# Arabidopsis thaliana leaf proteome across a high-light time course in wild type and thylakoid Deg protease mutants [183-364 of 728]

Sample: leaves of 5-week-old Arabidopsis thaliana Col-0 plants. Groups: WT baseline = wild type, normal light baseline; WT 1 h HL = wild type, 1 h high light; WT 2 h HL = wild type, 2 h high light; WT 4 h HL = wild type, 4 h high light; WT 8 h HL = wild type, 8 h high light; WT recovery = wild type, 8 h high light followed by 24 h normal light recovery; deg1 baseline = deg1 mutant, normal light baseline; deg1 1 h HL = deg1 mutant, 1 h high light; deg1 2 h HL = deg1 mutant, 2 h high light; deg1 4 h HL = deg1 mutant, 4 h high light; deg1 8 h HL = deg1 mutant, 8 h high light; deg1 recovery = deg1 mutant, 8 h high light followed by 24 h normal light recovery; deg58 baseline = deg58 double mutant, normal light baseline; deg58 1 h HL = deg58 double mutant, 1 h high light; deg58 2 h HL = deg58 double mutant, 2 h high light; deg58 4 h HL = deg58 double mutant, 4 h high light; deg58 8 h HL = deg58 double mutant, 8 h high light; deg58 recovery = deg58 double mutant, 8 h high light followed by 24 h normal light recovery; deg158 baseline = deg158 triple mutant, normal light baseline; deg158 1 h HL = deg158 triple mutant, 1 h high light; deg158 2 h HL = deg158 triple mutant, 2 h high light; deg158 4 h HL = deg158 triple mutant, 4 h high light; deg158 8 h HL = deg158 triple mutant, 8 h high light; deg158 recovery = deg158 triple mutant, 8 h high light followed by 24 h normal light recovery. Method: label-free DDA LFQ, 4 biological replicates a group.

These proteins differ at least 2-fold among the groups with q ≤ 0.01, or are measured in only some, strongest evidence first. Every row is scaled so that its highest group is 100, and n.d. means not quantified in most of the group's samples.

Gene	Protein	WT baseline	WT 1 h HL	WT 2 h HL	WT 4 h HL	WT 8 h HL	WT recovery	deg1 baseline	deg1 1 h HL	deg1 2 h HL	deg1 4 h HL	deg1 8 h HL	deg1 recovery	deg58 baseline	deg58 1 h HL	deg58 2 h HL	deg58 4 h HL	deg58 8 h HL	deg58 recovery	deg158 baseline	deg158 1 h HL	deg158 2 h HL	deg158 4 h HL	deg158 8 h HL	deg158 recovery
GSTF7	Glutathione S-transferase F7	n.d.	n.d.	n.d.	33	23	50	26	n.d.	n.d.	n.d.	24	27	37	n.d.	n.d.	30	n.d.	57	41	85	n.d.	100	77	54
SDR1	(+)-neomenthol dehydrogenase	58	70	75	63	69	74	74	73	77	74	84	85	25	56	62	62	56	66	56	87	79	88	90	100
NHL3	NDR1/HIN1-like protein 3	73	57	65	59	49	67	70	73	79	56	58	60	53	48	62	45	53	62	94	83	100	71	89	84
BGLU18	Beta-D-glucopyranosyl abscisate beta-glucosidase	35	25	29	35	50	69	27	33	31	28	35	43	28	33	37	30	50	100	27	27	28	27	41	58
JAL22	Jacalin-related lectin 22	42	28	29	43	31	35	50	53	92	80	75	100	43	36	21	23	38	21	86	63	67	80	79	68
UGT79B2	UDP-glycosyltransferase 79B2	38	28	40	69	91	68	34	39	46	57	59	67	35	44	52	67	100	87	n.d.	32	n.d.	45	76	58
TIP2-1	Aquaporin TIP2-1	100	52	44	31	34	45	80	48	49	28	54	49	53	40	52	30	37	41	84	54	58	34	42	48
PDIL1-3	Protein disulfide isomerase-like 1-3	33	55	61	63	72	87	38	48	50	57	54	54	47	65	55	65	64	100	51	48	49	57	57	55
At1g09310	T31J12.3 protein	59	77	56	100	72	36	58	58	59	86	57	44	62	82	64	75	63	39	43	66	57	85	49	47
CBSX3	CBS domain-containing protein CBSX3, mitochondrial	100	62	69	50	57	55	78	68	83	68	47	53	90	61	82	60	56	38	94	65	86	65	55	66
ACT8	Actin-8	n.d.	n.d.	n.d.	n.d.	14	n.d.	n.d.	n.d.	n.d.	n.d.	100	n.d.	n.d.	10	n.d.	n.d.	n.d.	35	n.d.	n.d.	n.d.	n.d.	n.d.	n.d.
RBG2	Glycine-rich RNA-binding protein 2, mitochondrial	62	100	54	29	45	100	69	47	54	29	61	65	76	44	63	49	56	93	48	35	41	24	58	58
ARGAH2	Arginase 2, chloroplastic/mitochondrial	46	38	42	69	81	100	30	58	51	39	41	55	32	40	48	70	71	80	34	34	34	42	39	63
At2g44050	6,7-dimethyl-8-ribityllumazine synthase, chloroplastic	52	82	62	37	55	70	70	58	55	31	71	76	61	59	64	46	65	100	58	55	54	48	63	71
RPL17	Large ribosomal subunit protein bL17c	34	96	38	95	57	34	41	64	44	88	33	46	51	100	56	50	37	43	40	80	37	86	42	55
COR47	Dehydrin COR47	100	80	52	42	35	33	62	66	50	47	54	45	60	46	62	37	45	29	63	63	94	52	56	55
IF3-2	Translation initiation factor IF3-2, chloroplastic	71	67	64	72	51	46	69	66	70	67	59	55	66	65	70	58	51	36	76	100	80	79	74	69
RGGC	RGG repeats nuclear RNA binding protein C	97	69	78	63	66	42	67	77	80	65	74	44	60	63	76	71	74	38	77	66	100	66	68	48
At5g44500	Small nuclear ribonucleoprotein-associated protein	70	48	70	27	37	47	82	65	72	46	61	44	83	62	88	40	70	40	81	51	100	37	56	52
RPT2	Root phototropism protein 2	25	48	34	37	51	27	43	61	49	78	72	62	37	45	53	55	42	44	53	89	66	100	72	74
At4g36530	AT4G36530 protein	63	54	53	55	66	72	75	69	76	56	84	89	51	46	49	54	67	78	77	84	71	80	98	100
PNSB5	Photosynthetic NDH subunit of subcomplex B 5, chloroplastic	82	67	83	22	33	94	89	69	60	23	57	55	100	36	95	38	64	63	57	74	62	28	89	56
EPSIN1	Clathrin interactor EPSIN 1	74	91	84	73	62	72	69	66	62	56	55	59	69	88	100	76	80	75	54	42	51	59	45	31
RAT5/At1g51060/At4g27230/…	Histone H2A.6	n.d.	66	37	100	56	32	n.d.	34	20	57	34	36	42	79	43	44	34	48	n.d.	61	30	58	43	42
TGG3	Putative myrosinase 3	57	94	77	47	54	99	84	100	68	27	93	93	91	71	89	53	87	97	51	73	73	38	93	72
GRF5	14-3-3-like protein GF14 upsilon	36	34	35	100	62	36	22	40	39	81	42	49	38	70	33	66	62	51	28	57	43	96	36	49
AATP2	ADP,ATP carrier protein 2, chloroplastic	56	50	76	45	78	51	49	55	59	75	98	55	52	48	72	72	92	46	36	56	72	71	100	59
GSL-OH	Probable 2-oxoacid dependent dioxygenase	59	68	53	73	87	86	64	70	72	91	86	89	48	72	56	69	77	81	72	94	68	96	95	100
rps18	Small ribosomal subunit protein bS18c	39	100	50	83	65	44	50	79	56	76	41	61	46	86	72	59	44	39	44	74	45	87	43	71
RPS10C	Small ribosomal subunit protein eS10x	n.d.	73	28	72	52	38	n.d.	33	30	59	37	31	25	91	100	42	39	33	30	56	35	72	17	39
DJ1D	Protein DJ-1 homolog D	49	55	56	49	71	91	41	47	54	47	68	74	40	38	39	56	62	100	32	59	42	57	82	55
UGT78D1	Flavonol-3-O-rhamnosyltransferase	81	60	77	70	100	89	52	71	68	70	84	75	57	61	68	79	94	86	45	40	59	62	66	76
JAL5	Jacalin-related lectin 5	38	23	31	59	69	71	48	51	59	74	76	66	34	68	60	57	72	69	60	41	63	68	100	98
GLN1-1	Glutamine synthetase cytosolic isozyme 1-1	n.d.	37	38	38	30	92	n.d.	51	30	38	37	42	24	22	24	34	31	60	54	100	65	61	82	67
RH7	DEAD-box ATP-dependent RNA helicase 7	n.d.	27	31	50	53	21	37	29	37	43	49	18	33	58	58	49	100	19	n.d.	39	31	39	50	26
SOBIR1	Leucine-rich repeat receptor-like serine/threonine/tyrosine-protein kinase SOBIR1	n.d.	47	19	21	16	100	23	26	21	28	15	28	14	24	21	17	20	49	62	38	32	32	29	42
At4g15630	CASP-like protein 1E1	100	31	20	24	18	18	45	33	36	19	34	29	36	23	25	23	27	22	59	28	69	34	26	35
At2g30930	Expressed protein	100	82	72	67	59	54	86	76	69	74	63	55	99	77	76	60	66	45	79	79	68	70	70	55
CESA3	Cellulose synthase A catalytic subunit 3 [UDP-forming]	73	91	84	76	100	46	58	62	67	66	80	43	77	79	94	85	94	44	41	47	68	62	73	53
LHCA3	Photosystem I chlorophyll a/b-binding protein 3-1, chloroplastic	54	45	63	100	64	54	49	51	48	66	43	50	59	54	51	71	52	58	43	66	39	64	38	50
At3g15590	Pentatricopeptide repeat-containing protein At3g15590, mitochondrial	100	n.d.	33	n.d.	n.d.	n.d.	65	n.d.	42	n.d.	n.d.	n.d.	n.d.	n.d.	n.d.	16	n.d.	n.d.	68	50	84	20	32	9
MP3	Probable steroid-binding protein 3	100	54	89	82	56	65	72	42	64	47	55	41	82	44	65	59	60	49	61	49	69	47	44	35
MIK2	MDIS1-interacting receptor like kinase 2	60	57	69	56	52	78	72	84	69	66	71	64	64	57	57	44	58	92	98	90	99	100	95	87
At2g29290	Tropinone reductase homolog At2g29290	n.d.	64	61	30	26	69	88	64	100	n.d.	79	54	74	28	72	31	49	66	25	57	70	26	63	88
rps19	Small ribosomal subunit protein uS19c	27	100	38	81	53	42	36	57	37	61	31	47	45	82	52	50	37	48	34	71	35	69	39	43
GRF2	14-3-3-like protein GF14 omega	97	100	65	60	45	40	55	83	64	84	36	29	61	53	57	69	31	20	75	93	75	85	33	42
AT3G44100		75	47	69	73	54	66	82	90	100	78	84	77	71	39	49	61	66	53	89	95	84	82	93	100
ACP4	Acyl carrier protein 4, chloroplastic	27	100	23	29	18	23	23	26	21	24	16	19	28	n.d.	25	24	14	26	25	23	21	22	16	20
At2g34810	Berberine bridge enzyme-like 16	34	28	47	56	51	54	61	81	58	63	65	82	24	55	55	37	62	76	54	46	55	64	68	100
At3g01060	Lysine-tRNA ligase	31	48	36	54	51	65	61	63	60	56	100	80	32	49	38	56	47	55	52	66	75	88	82	76
RPL18AC	Large ribosomal subunit protein eL20x	39	83	52	84	98	81	36	54	59	79	61	99	73	97	64	85	93	100	38	56	45	79	78	66
RPL35D	Large ribosomal subunit protein uL29w	38	100	50	91	60	34	45	70	60	92	36	53	46	87	77	55	46	25	85	98	61	95	53	66
SKL2	Probable inactive shikimate kinase like 2, chloroplastic	44	62	64	87	87	95	57	54	50	88	68	100	58	91	69	98	86	95	48	60	46	75	62	68
GSTF9	Glutathione S-transferase F9	41	72	51	100	81	73	35	44	45	62	52	61	48	73	51	71	65	90	36	58	43	71	60	58
BGLU42	Beta-glucosidase 42	94	30	86	56	51	79	69	99	75	58	89	93	89	30	82	19	62	91	79	84	91	36	100	88
At5g10460	At5g10460	n.d.	71	63	31	57	92	n.d.	40	51	36	54	76	67	52	38	57	73	100	n.d.	56	n.d.	39	74	63
At1g55450	S-adenosyl-L-methionine-dependent methyltransferases superfamily protein	57	57	64	63	51	88	71	74	55	58	43	55	74	63	67	55	50	80	89	100	85	82	79	92
AT3G05090		84	99	n.d.	63	100	50	49	58	62	67	78	46	n.d.	n.d.	n.d.	13	n.d.	56	55	66	54	94	43	79
APA1	Aspartic proteinase A1	62	65	68	48	52	100	80	64	69	48	70	79	61	45	66	51	63	86	70	71	81	56	97	84
At1g75220	Sugar transporter ERD6-like 6	48	67	38	32	41	63	57	65	50	44	87	100	46	59	52	33	77	77	61	63	63	59	69	96
RPS26B	Small ribosomal subunit protein eS26z	52	99	39	65	56	33	60	64	46	67	38	51	51	100	65	53	33	42	81	64	56	60	45	46
LOX2	Lipoxygenase 2, chloroplastic	56	47	48	55	63	91	47	66	48	47	53	64	47	56	54	55	65	100	47	43	46	47	57	69
At1g57770	FAD/NAD(P)-binding oxidoreductase family protein	52	65	61	60	60	79	78	68	68	65	77	92	46	57	58	59	60	77	76	81	75	76	79	100
At1g51650	ATP synthase subunit epsilon, mitochondrial	n.d.	n.d.	48	100	25	n.d.	n.d.	n.d.	n.d.	70	n.d.	n.d.	84	n.d.	n.d.	85	52	47	28	26	31	38	34	n.d.
At1g33810	Uncharacterized protein	32	93	39	80	53	37	42	57	36	49	42	46	64	100	58	48	50	52	36	60	34	47	33	50
GSTU13	Glutathione S-transferase U13	47	92	48	93	100	75	40	61	40	63	97	67	72	76	35	81	86	93	49	48	43	67	40	61
GSTU17	Glutathione S-transferase U17	47	58	60	72	81	65	60	59	70	100	79	76	45	65	62	82	70	64	49	73	66	91	74	79
RTNLB2	Reticulon-like protein B2	32	74	57	68	89	78	34	58	51	60	67	89	42	81	58	67	82	91	27	73	48	74	100	81
At5g02940	Putative ion channel POLLUX-like 1	87	60	66	43	60	78	91	91	91	54	82	65	69	56	72	50	73	76	100	79	100	59	90	91
CML27	Probable calcium-binding protein CML27	100	59	85	53	47	64	95	48	65	51	51	47	96	63	65	58	58	59	90	55	70	49	55	40
RBM25	RNA-binding motif protein 25	72	n.d.	68	64	71	76	n.d.	65	80	100	n.d.	n.d.	55	n.d.	80	64	12	72	n.d.	n.d.	n.d.	59	80	63
At2g43620	Endochitinase At2g43620	n.d.	n.d.	n.d.	n.d.	n.d.	n.d.	41	37	25	50	40	n.d.	n.d.	n.d.	n.d.	n.d.	n.d.	n.d.	69	77	74	100	81	97
At4g20830	Berberine bridge enzyme-like 19	55	47	64	50	49	86	61	63	62	67	56	52	56	57	46	53	55	100	82	77	78	78	73	80
At3g47070	Uncharacterized protein At3g47070	80	100	73	68	56	64	72	52	41	50	32	38	88	73	67	71	44	69	54	57	45	42	40	33
AT2G04039		63	62	67	100	74	97	49	51	55	68	64	67	71	62	46	91	85	88	40	50	53	68	54	57
HTR2/At1g13370/At5g65350/…	Histone H3.1	29	100	35	77	79	41	35	64	48	59	39	67	48	76	56	49	44	51	49	82	54	71	50	78
APY5	Probable apyrase 5	39	17	32	25	55	75	49	53	65	46	53	84	17	43	34	27	61	100	25	15	22	37	48	56
EXL4	Protein EXORDIUM-like 4	n.d.	57	n.d.	n.d.	n.d.	36	100	43	59	n.d.	42	48	37	n.d.	41	19	39	49	71	60	86	38	56	60
psbH	Photosystem II reaction center protein H	49	57	56	100	81	86	42	37	41	53	35	49	92	57	66	77	65	90	51	32	41	46	31	30
At1g78150	(thale cress) hypothetical protein	78	89	78	55	51	38	58	79	56	63	52	43	100	76	90	83	65	32	90	67	61	58	43	56
At1g68590	Small ribosomal subunit protein cS23z	50	41	56	100	70	55	32	38	41	77	45	60	75	49	75	77	48	66	22	48	49	61	34	44
At5g66470	GTPase ERA-like, chloroplastic	35	17	23	23	25	22	26	26	23	24	27	22	31	14	22	14	14	16	100	24	27	20	23	24
FLAP1	FLUCTUATING-LIGHT-ACCLIMATION protein 1, chloroplastic	44	53	67	53	56	83	89	72	71	59	82	93	64	53	60	54	61	75	72	75	65	69	79	100
FD1	Ferredoxin-1, chloroplastic	100	32	59	21	30	44	57	37	40	24	54	34	59	17	31	29	32	23	61	37	48	28	43	30
RPL28A	Large ribosomal subunit protein eL28z	60	97	67	70	71	47	61	72	71	74	68	47	67	100	78	71	64	45	65	73	74	74	56	55
RPS9	Small ribosomal subunit protein uS9c	37	88	51	89	72	56	53	66	53	83	50	76	50	100	58	72	56	82	44	87	50	85	53	76
VHA-H	V-type proton ATPase subunit H	35	87	63	86	81	75	66	91	62	76	62	88	62	90	70	75	65	88	58	100	59	79	64	97
COR15A	Protein COLD-REGULATED 15A, chloroplastic	55	100	25	55	60	28	36	32	25	55	30	19	28	70	43	36	33	30	34	34	36	65	20	39
XYLA	Xylose isomerase	45	83	59	72	52	48	61	70	53	75	51	61	69	80	62	68	51	50	66	100	61	81	64	65
GAE6	UDP-glucuronate 4-epimerase 6	58	86	82	94	96	48	55	68	69	73	90	53	50	73	100	94	87	44	40	62	66	67	73	57
CP31B	RNA-binding protein CP31B, chloroplastic	100	49	56	41	42	52	72	55	58	40	57	59	62	47	48	45	53	52	91	51	72	42	54	49
MCTP6	Multiple C2 domain and transmembrane region protein 6	51	33	26	27	37	43	35	57	26	49	100	25	41	35	32	38	57	31	31	27	36	54	68	44
GLDH	L-galactono-1,4-lactone dehydrogenase, mitochondrial	47	97	65	71	64	97	50	73	43	70	65	93	57	80	53	74	100	87	41	49	45	67	50	48
At2g31240	Putative kinesin light chain	95	66	74	39	38	49	100	84	76	46	43	40	n.d.	36	n.d.	40	44	34	68	77	78	45	61	50
PDH-E1 BETA	Pyruvate dehydrogenase E1 component subunit beta-2, chloroplastic	n.d.	39	38	54	53	68	25	37	20	21	46	66	38	49	43	43	53	100	16	35	n.d.	31	89	51
FDH	3-ketoacyl-CoA synthase 10	88	82	77	70	66	41	100	96	92	75	74	57	78	94	89	62	74	45	99	88	98	84	84	62
RLP23	Receptor like protein 23	n.d.	n.d.	n.d.	n.d.	n.d.	100	n.d.	n.d.	n.d.	n.d.	n.d.	n.d.	n.d.	n.d.	n.d.	n.d.	n.d.	65	20	n.d.	n.d.	n.d.	n.d.	n.d.
LHCA4	Chlorophyll a-b binding protein 4, chloroplastic	41	41	49	100	57	46	43	49	42	68	40	44	48	41	43	63	46	50	35	67	36	66	34	47
DEK3	DEK domain-containing chromatin-associated protein 3	100	56	63	45	57	48	75	67	72	61	68	53	68	59	67	47	61	41	89	59	91	58	71	48
At2g21530	At2g21530	90	88	96	80	74	75	82	68	71	62	67	64	100	70	89	88	71	78	65	59	60	59	47	53
At3g12260	NADH dehydrogenase [ubiquinone] 1 alpha subcomplex subunit 6	n.d.	58	42	25	35	45	96	51	26	42	47	51	63	100	47	23	59	63	42	41	45	27	38	43
RRF	Ribosome-recycling factor, chloroplastic	66	69	68	67	65	53	87	72	84	69	67	62	60	59	69	62	58	50	100	68	94	68	70	69
At5g14910	AT5g14910/F2G14_30	100	64	65	53	51	58	81	47	67	48	61	54	93	84	64	68	65	65	72	43	57	44	55	38
SSL9	Protein STRICTOSIDINE SYNTHASE-LIKE 9	42	57	40	60	71	73	72	63	64	67	89	100	40	79	59	57	58	86	83	77	87	96	81	86
SSU2	3-isopropylmalate dehydratase small subunit 2	71	59	63	89	100	72	43	42	53	55	67	55	60	69	63	75	91	62	48	36	35	40	49	47
AER	NADPH-dependent oxidoreductase 2-alkenal reductase	85	57	62	50	56	59	82	70	68	62	73	66	58	53	58	53	61	57	100	73	76	68	67	69
CAM6/CAM7	Calmodulin-6	80	39	56	71	48	38	47	40	49	54	40	32	100	38	45	57	47	26	52	44	46	64	42	34
CGL160	Protein CONSERVED ONLY IN THE GREEN LINEAGE 160, chloroplastic	100	n.d.	n.d.	34	44	54	90	39	48	43	56	51	61	n.d.	22	n.d.	n.d.	41	71	57	n.d.	50	66	66
At2g22795	Uncharacterized protein	100	61	66	49	78	57	61	61	79	77	63	35	72	49	90	57	67	28	73	37	77	50	58	46
APR1	5'-adenylylsulfate reductase 1, chloroplastic	n.d.	65	64	87	100	24	n.d.	37	35	63	57	28	22	48	71	85	86	30	n.d.	32	n.d.	43	54	49
UGT72B1	UDP-glycosyltransferase 72B1	84	82	82	100	90	65	46	79	63	68	65	66	58	78	76	86	79	70	55	59	57	58	69	53
RPL28	Large ribosomal subunit protein bL28c	38	100	54	58	49	37	46	72	44	59	49	48	45	68	56	48	43	39	35	85	53	59	48	70
KOR	Endoglucanase 25	44	86	81	81	100	45	66	60	46	66	77	63	64	82	90	88	98	56	50	66	44	70	64	62
rps2	Small ribosomal subunit protein uS2c	50	91	57	91	85	79	58	84	63	84	68	89	61	99	66	74	77	87	51	81	51	88	75	100
AT2G23670		69	88	85	96	83	86	53	47	50	71	39	56	92	79	77	100	59	84	53	56	28	47	47	39
CPK11	Calcium-dependent protein kinase 11	100	32	61	15	22	29	67	40	54	25	21	23	61	n.d.	n.d.	30	24	13	71	67	65	n.d.	47	31
PER71	Peroxidase 71	n.d.	n.d.	n.d.	32	29	28	51	31	35	31	n.d.	49	27	n.d.	29	14	n.d.	23	55	76	48	51	60	100
AT4G16530		42	66	49	34	49	75	48	51	31	23	43	40	69	100	58	69	42	76	39	59	22	23	n.d.	n.d.
EXL3	Protein EXORDIUM-like 3	n.d.	64	27	26	34	31	80	36	n.d.	24	40	34	37	100	77	40	32	31	n.d.	n.d.	n.d.	44	n.d.	n.d.
MPH1	Protein MAINTENANCE OF PSII UNDER HIGH LIGHT 1	100	65	86	72	52	70	98	56	77	65	52	54	100	54	79	60	70	53	84	56	81	49	61	47
At4g17470	Alpha/beta-Hydrolases superfamily protein	n.d.	n.d.	n.d.	15	n.d.	100	n.d.	n.d.	16	16	n.d.	26	n.d.	n.d.	n.d.	17	31	38	n.d.	n.d.	n.d.	n.d.	n.d.	n.d.
At2g25670	(thale cress) hypothetical protein	100	58	83	58	41	39	93	73	94	69	66	57	74	28	94	49	66	35	72	58	64	51	52	68
ndhO	NAD(P)H-quinone oxidoreductase subunit O, chloroplastic	94	60	98	43	42	71	95	62	92	74	62	50	100	63	67	62	55	44	67	85	90	62	64	56
GPAT8	Probable glycerol-3-phosphate acyltransferase 8	85	76	72	76	59	27	81	80	87	100	64	70	77	72	82	82	87	49	66	87	87	78	73	63
At3g59840	Allyl alcohol dehydrogenase-like protein	29	100	96	14	n.d.	7	n.d.	26	20	15	n.d.	n.d.	75	12	28	14	19	12	25	44	19	49	n.d.	n.d.
ENODL14	Early nodulin-like protein 14	98	86	77	55	62	69	88	78	61	41	79	76	100	88	87	65	82	69	77	52	99	50	91	63
RPL35A	Large ribosomal subunit protein uL29z	69	33	45	47	41	28	100	76	70	66	42	57	46	57	76	42	32	41	98	64	83	63	50	51
RABA1C	Ras-related protein RABA1c	88	64	36	95	97	60	58	55	46	82	72	44	41	100	57	85	74	49	81	51	n.d.	92	29	52
At5g19050	Uncharacterized protein	67	27	61	52	35	45	85	75	70	60	60	34	78	32	50	60	n.d.	30	88	78	100	72	n.d.	52
At4g13180	Uncharacterized protein	n.d.	n.d.	49	56	25	n.d.	71	58	53	56	49	35	n.d.	40	35	n.d.	41	n.d.	82	75	78	54	100	83
At5g05010	Coatomer subunit delta	100	62	63	61	56	61	69	71	67	60	68	55	64	60	73	57	61	46	76	65	74	61	59	56
At1g49975	AT1G49975 protein	n.d.	100	n.d.	n.d.	n.d.	n.d.	n.d.	n.d.	n.d.	n.d.	n.d.	n.d.	56	33	n.d.	n.d.	20	20	n.d.	n.d.	14	n.d.	n.d.	n.d.
CDI	Protein CDI	47	80	73	100	75	66	36	59	58	88	58	87	74	71	78	79	73	60	50	51	47	86	56	60
HSP90-1	Heat shock protein 90-1	n.d.	49	50	40	64	86	42	100	72	65	71	50	20	39	37	43	63	65	60	46	57	69	80	53
RPL18	Large ribosomal subunit protein uL18c	49	100	54	78	57	51	56	75	53	72	46	62	63	89	60	57	54	62	56	78	49	68	56	58
OEP61	Outer envelope protein 61	100	100	n.d.	40	37	n.d.	56	28	n.d.	n.d.	n.d.	n.d.	77	n.d.	66	n.d.	88	n.d.	82	66	84	n.d.	n.d.	64
AT5G08580		80	60	59	24	59	65	71	55	71	n.d.	67	73	79	49	72	31	75	n.d.	62	n.d.	100	48	79	49
HMGB4	High mobility group B protein 4	68	83	61	64	83	33	96	78	85	87	68	76	74	80	76	59	70	52	99	94	99	100	65	71
ANN4	Annexin D4	56	69	51	70	100	68	48	93	64	87	68	81	61	63	76	72	85	89	58	62	46	77	82	94
At4g30010	AT4g30010/F6G3_40	44	56	45	47	58	44	44	40	44	53	34	56	60	100	48	52	46	76	52	41	40	48	41	45
WDL4	Protein WVD2-like 4	100	93	88	86	80	49	90	96	93	97	93	52	90	86	95	79	92	38	93	64	94	85	57	61
SRP19	Signal recognition particle 19 kDa protein	80	33	62	35	34	30	36	45	41	37	50	18	50	19	45	63	36	24	48	26	100	45	50	30
IQD29	Protein IQ-DOMAIN 29	76	38	36	36	51	29	38	41	59	56	62	16	37	56	54	33	40	n.d.	100	41	67	62	n.d.	48
ABCG32	ABC transporter G family member 32	n.d.	51	66	n.d.	24	n.d.	88	68	47	17	51	36	88	15	62	29	n.d.	n.d.	47	52	100	n.d.	n.d.	40
LQY1	Protein disulfide-isomerase LQY1, chloroplastic	94	92	68	41	40	43	90	56	48	36	47	42	97	100	74	55	49	47	67	52	52	39	43	37
At2g44210	At2g44210/F4I1.2	n.d.	52	44	42	30	41	47	43	n.d.	21	20	21	100	38	41	27	25	39	38	24	n.d.	22	19	19
PDC2	Pyruvate decarboxylase 2	n.d.	71	51	52	69	98	38	41	41	59	60	60	48	100	49	63	69	91	45	48	40	51	58	46
CBSDUF1	DUF21 domain-containing protein At4g14240	n.d.	68	n.d.	66	88	n.d.	62	75	68	77	68	51	31	54	81	66	100	70	49	51	16	90	50	56
PAF1	Proteasome subunit alpha type-1-A	42	84	57	100	69	69	34	60	47	57	80	49	65	78	67	82	88	83	67	51	30	81	38	69
FLU	Protein FLUORESCENT IN BLUE LIGHT, chloroplastic	47	59	44	100	50	32	36	60	41	71	40	36	50	73	45	54	38	44	46	67	37	63	36	41
ADK2	Adenosine kinase 2	100	66	78	63	64	47	79	70	88	67	69	52	76	74	77	60	61	49	91	63	81	64	73	56
ASNAP2	Alpha-soluble NSF attachment protein 2	33	66	45	100	60	45	44	65	58	88	37	43	58	60	48	59	41	51	58	92	52	81	52	54
SYP121	Syntaxin-121	38	82	47	70	86	76	49	63	56	80	42	61	49	100	58	78	39	77	60	76	58	85	54	72
At2g03510	Expressed protein	42	76	57	74	69	77	46	56	47	56	50	54	62	79	57	70	63	100	52	62	43	55	55	55
IVD	Isovaleryl-CoA dehydrogenase, mitochondrial	71	48	82	69	n.d.	74	55	53	31	67	63	59	58	26	68	51	47	68	100	68	67	75	72	69
4CLL5	Peroxisomal OPC-8:0-CoA ligase 1	45	51	60	79	83	87	44	58	51	50	53	71	52	58	65	84	86	100	52	36	46	51	55	58
OMT1	Flavone 3'-O-methyltransferase 1	50	71	61	80	80	63	68	73	82	100	80	86	75	81	73	78	76	69	67	88	71	97	86	87
AHA2	ATPase 2, plasma membrane-type	73	77	78	72	72	74	54	61	70	69	46	79	81	100	82	93	88	76	54	67	68	65	67	59
At5g27670	Probable histone H2A.5	61	100	53	88	83	44	50	76	71	96	55	34	63	82	76	51	52	31	58	58	59	87	43	65
UXS3	UDP-glucuronic acid decarboxylase 3	100	54	19	21	32	31	59	41	45	47	46	42	41	36	52	44	41	30	48	41	n.d.	46	53	36
DCP5	Protein decapping 5	95	80	85	73	61	76	81	84	83	76	68	48	80	75	72	82	88	41	69	67	100	87	69	57
ACX1	Peroxisomal acyl-coenzyme A oxidase 1	33	67	63	65	90	93	38	67	66	75	81	71	52	70	79	75	84	94	44	49	52	100	78	92
RGTA1	Geranylgeranyl transferase type-2 subunit alpha 1	45	35	42	n.d.	n.d.	n.d.	42	n.d.	35	27	36	38	77	45	43	37	39	100	31	30	n.d.	28	n.d.	30
LHCA1	Chlorophyll a-b binding protein 6, chloroplastic	44	56	58	100	61	55	46	77	39	68	39	49	62	56	51	70	52	54	42	87	37	55	40	52
rps4	Small ribosomal subunit protein uS4c	46	90	65	99	81	56	79	94	79	95	67	90	71	94	75	76	62	73	61	97	63	94	82	100
RABE1D	Ras-related protein RABE1d	82	55	69	85	64	57	81	88	91	84	84	63	78	70	79	70	65	42	100	86	92	80	68	49
EDS1	Protein EDS1	40	82	37	42	19	88	n.d.	38	n.d.	n.d.	17	21	38	46	36	n.d.	25	100	n.d.	36	24	38	52	44
At5g66090	Cell wall integrity/stress response component	22	64	41	91	61	33	61	73	38	91	20	55	100	75	72	73	69	78	25	22	n.d.	90	28	49
PDIL2-2	Protein disulfide-isomerase like 2-2	n.d.	52	59	48	64	100	55	62	42	37	73	75	68	48	54	61	64	97	n.d.	52	n.d.	53	73	61
TIC20-II	Protein TIC 20-II, chloroplastic	93	42	53	74	69	81	71	65	80	81	59	91	54	39	47	60	62	79	70	60	76	87	66	100
PSBO1	Oxygen-evolving enhancer protein 1-1, chloroplastic	65	52	69	50	49	53	91	66	71	54	59	52	69	45	59	52	54	45	100	60	85	59	62	59
TIC100	Protein TIC 100	78	43	74	53	33	43	86	59	82	26	45	42	60	27	79	36	29	39	100	73	93	42	58	54
MIRO1	Mitochondrial Rho GTPase 1	45	84	91	74	78	98	86	83	80	66	96	88	74	73	86	69	85	76	80	81	100	74	95	94
RPL8A	Large ribosomal subunit protein uL2z	54	72	64	80	76	100	53	58	57	59	76	85	60	75	64	88	88	97	41	60	59	61	91	63
PSRP5	Large ribosomal subunit protein cL37	43	91	51	85	83	44	53	67	45	77	56	68	61	100	70	44	65	55	60	58	59	74	50	65
FPP4	Filament-like plant protein 4	51	n.d.	n.d.	26	14	31	100	64	n.d.	35	53	31	n.d.	n.d.	n.d.	n.d.	43	23	n.d.	44	74	31	47	32
CYP20-1	Peptidyl-prolyl cis-trans isomerase CYP20-1	100	58	87	52	58	71	91	71	81	63	63	48	86	62	77	63	66	50	95	63	86	62	75	55
PAE11	Pectin acetylesterase 11	100	64	79	46	53	85	54	47	32	51	60	42	69	48	63	61	53	54	52	37	59	35	54	43
SMT3	24-methylenesterol C-methyltransferase 3	100	n.d.	n.d.	n.d.	48	19	33	n.d.	21	49	n.d.	31	23	62	37	n.d.	n.d.	30	45	n.d.	n.d.	n.d.	n.d.	46
RPL34B	Large ribosomal subunit protein eL34y	31	98	39	77	96	66	43	58	78	100	65	76	42	76	79	77	89	90	46	43	40	59	46	66
DHAR1	Glutathione S-transferase DHAR1, mitochondrial	72	50	53	55	69	100	48	44	56	47	65	79	44	40	45	47	79	96	49	45	41	47	52	67
At1g77550	At1g77550	100	n.d.	34	n.d.	22	6	55	4	17	n.d.	27	n.d.	n.d.	n.d.	n.d.	n.d.	10	n.d.	51	n.d.	28	24	16	21